# Proteome of mouse bone marrow-derived macrophages treated with LPS, dexamethasone or compound A

Macrophages were grown from the bone marrow of male C57BL/6 mice by culturing for a week with CSF1 (M-CSF). They were then left untreated or exposed to bacterial lipopolysaccharide (LPS), the classic glucocorticoid dexamethasone, or compound A (CpdA), alone or combined with LPS. CpdA is described as a selective glucocorticoid receptor (NR3C1) modulator that suppresses inflammation with fewer side effects than classic glucocorticoids. The study asks how it differs from dexamethasone. It reports that, contrary to that description, CpdA's anti-inflammatory action in these cells depends not on NR3C1 but on the autophagy receptor SQSTM1/p62, which CpdA induces by recruiting the transcription factor NFE2L2 to its promoter.

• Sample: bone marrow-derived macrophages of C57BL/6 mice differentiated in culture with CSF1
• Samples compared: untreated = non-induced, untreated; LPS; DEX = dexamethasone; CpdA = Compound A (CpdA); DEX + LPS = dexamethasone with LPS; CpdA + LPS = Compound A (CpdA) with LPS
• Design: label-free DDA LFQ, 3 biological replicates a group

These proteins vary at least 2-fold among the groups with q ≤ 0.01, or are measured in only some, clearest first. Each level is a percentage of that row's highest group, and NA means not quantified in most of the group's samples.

gene,protein,untreated,LPS,DEX,CpdA,DEX + LPS,CpdA + LPS
Acod1,Cis-aconitate decarboxylase,7,100,<1,<1,71,97
Rsad2,S-adenosylmethionine-dependent nucleotide dehydratase RSAD2,<1,100,<1,NA,38,46
Ifit3,Interferon-induced protein with tetratricopeptide repeats 3,5,100,<1,2,54,49
Gbp2,Guanylate-binding protein 2,<1,100,NA,<1,81,42
Ifit2,Interferon-induced protein with tetratricopeptide repeats 2,2,100,<1,<1,49,47
Ifit1,Antiviral innate immune response effector IFIT1,4,100,<1,1,66,51
Gbp5,Guanylate-binding protein 5,1,100,NA,NA,92,42
Sqstm1,Sequestosome-1,12,39,6,38,21,100
Pyhin1/Ifi214,Pyrin and HIN domain-containing protein 1,7,100,4,5,93,60
Csf1r,Macrophage colony-stimulating factor 1 receptor,100,5,74,67,14,10
Slfn5,Schlafen family member 5,12,100,7,11,87,71
Icam1,Intercellular adhesion molecule 1,21,100,17,12,89,48
Tgtp1/Tgtp2,T-cell-specific guanine nucleotide triphosphate-binding protein 1,4,100,NA,NA,42,29
Cmpk2,"UMP-CMP kinase 2, mitochondrial",3,100,5,4,56,41
Oasl1,2'-5'-oligoadenylate synthase-like protein 1,4,98,NA,4,74,100
Ifih1,Interferon-induced helicase C domain-containing protein 1,13,100,11,11,83,51
Gbp3,Guanylate-binding protein 3,5,100,NA,NA,75,54
Ifi211,Interferon-activable protein 211,18,100,18,14,81,76
Nt5c3a,Cytosolic 5'-nucleotidase 3A,9,100,10,10,73,60
Parp14,Protein mono-ADP-ribosyltransferase PARP14,22,100,8,8,69,98
Isg15,Ubiquitin-like protein ISG15,22,100,16,13,81,72
Ifi204,Interferon-activable protein 204,31,100,24,24,90,82
Znfx1,NFX1-type zinc finger-containing protein 1,24,100,19,25,84,95
Cd69,Early activation antigen CD69,NA,100,NA,NA,36,10
Nfkb2,Nuclear factor NF-kappa-B p100 subunit,40,100,31,17,89,58
Dtx3l,E3 ubiquitin-protein ligase DTX3L,42,100,24,25,78,62
Glul,Glutamine synthetase,NA,NA,100,9,14,NA
Nos2,"Nitric oxide synthase, inducible",NA,100,NA,NA,34,21
Tnfaip2,Tumor necrosis factor alpha-induced protein 2,40,100,19,38,70,87
Iigp1,Interferon-inducible GTPase 1,NA,100,NA,NA,34,19
Junb,Transcription factor JunB,26,100,NA,16,32,73
Marcksl1,MARCKS-related protein,26,83,23,22,100,63
Il1rn,Interleukin-1 receptor antagonist protein,NA,100,NA,NA,20,36
Tnfrsf1b,Tumor necrosis factor receptor superfamily member 1B,27,46,18,29,78,100
Trex1,Three-prime repair exonuclease 1,44,100,25,30,77,82
Fndc3a,Fibronectin type-III domain-containing protein 3A,29,100,32,33,72,66
Psmb10,Proteasome subunit beta type-10,63,98,42,29,100,67
Cd14,Monocyte differentiation antigen CD14,73,89,70,36,100,67
Parp9,Protein mono-ADP-ribosyltransferase PARP9,32,98,31,31,100,91
Lcp2,Lymphocyte cytosolic protein 2,41,95,34,39,100,66
Themis2,Protein THEMIS2,39,100,31,34,92,57
Fkbp5,Peptidyl-prolyl cis-trans isomerase FKBP5,26,29,100,25,60,25
Clec4e,C-type lectin domain family 4 member E,24,62,NA,17,62,100
Gvin1,Interferon-induced very large GTPase 1,50,100,42,40,90,96
Il1b,Interleukin-1 beta,NA,100,NA,NA,NA,24
Apoe,Apolipoprotein E,68,21,100,50,28,24
Dhx58,ATP-dependent RNA helicase DHX58,54,97,30,39,100,92
Helz2,3'-5' exoribonuclease HELZ2,39,100,38,37,97,86
Oasl2,2'-5'-oligoadenylate synthase-like protein 2,39,76,26,39,100,83
Clec4d,C-type lectin domain family 4 member D,25,28,28,32,33,100
Tor3a,Torsin-3A,41,100,41,38,98,76
Tlr2,Toll-like receptor 2,63,82,53,33,100,50
Tap1,Antigen peptide transporter 1,36,100,41,38,79,84
Hmgcs1,"Hydroxymethylglutaryl-CoA synthase, cytoplasmic",80,100,33,86,88,80
Nrp2,Neuropilin-2,58,87,38,39,81,100
Usp18,Ubl carboxyl-terminal hydrolase 18,NA,97,NA,NA,100,42
Irgm1,Immunity-related GTPase family M protein 1,52,100,43,38,83,72
Samsn1,SAM domain-containing protein SAMSN-1,32,56,30,NA,100,41
Pik3ap1,Phosphoinositide 3-kinase adapter protein 1,57,100,40,55,97,87
Ctsl,Procathepsin L,62,40,100,59,49,41
Hmox1,Heme oxygenase 1,48,43,47,89,46,100
Xaf1,XIAP-associated factor 1,29,100,NA,28,81,49
Srxn1,Sulfiredoxin-1,35,28,28,100,36,59
Stau1,Double-stranded RNA-binding protein Staufen homolog 1,NA,61,36,35,100,47
Dck,Deoxycytidine kinase,61,85,44,50,74,100
C1qb,Complement C1q subcomponent subunit B,90,84,86,40,100,36
Sp110,Sp110 nuclear body protein,43,100,43,44,66,63
Adam8,Disintegrin and metalloproteinase domain-containing protein 8,59,36,95,100,38,54
Pstpip2,Proline-serine-threonine phosphatase-interacting protein 2,30,30,34,NA,100,32
Ifi35,Interferon-induced 35 kDa protein homolog,52,96,53,38,100,84
Slc25a22,Mitochondrial glutamate carrier 1,41,100,45,40,69,54
Fcgr4,Low affinity immunoglobulin gamma Fc region receptor III-A,34,83,NA,NA,100,40
Cpd,Carboxypeptidase D,70,95,46,51,100,83
Eif2ak2,"Interferon-induced, double-stranded RNA-activated protein kinase",58,100,48,51,94,76
Lgals9,Galectin-9,67,89,55,49,100,89
Marcks,Myristoylated alanine-rich C-kinase substrate,65,92,44,48,53,100
Nmi,N-myc-interactor,53,100,46,50,80,84
Zc3hav1,Zinc finger CCCH-type antiviral protein 1,63,100,53,50,83,93
Ikbke,Inhibitor of nuclear factor kappa-B kinase subunit epsilon,47,84,47,62,100,88
Rnf114,E3 ubiquitin-protein ligase RNF114,56,100,48,51,86,84

Interferon-stimulated proteins such as IFIT1–3, RSAD2, GBP2/5, ISG15 and the LPS-induced enzymes ACOD1 and NOS2 peak with LPS alone, and most are lower when dexamethasone or CpdA is added. SQSTM1 is highest with CpdA plus LPS and raised by CpdA alone, but lowest with dexamethasone. Glutamine synthetase (GLUL), a well-known glucocorticoid target, peaks with dexamethasone alone, while the CSF1 receptor is highest in untreated cells and drops with LPS.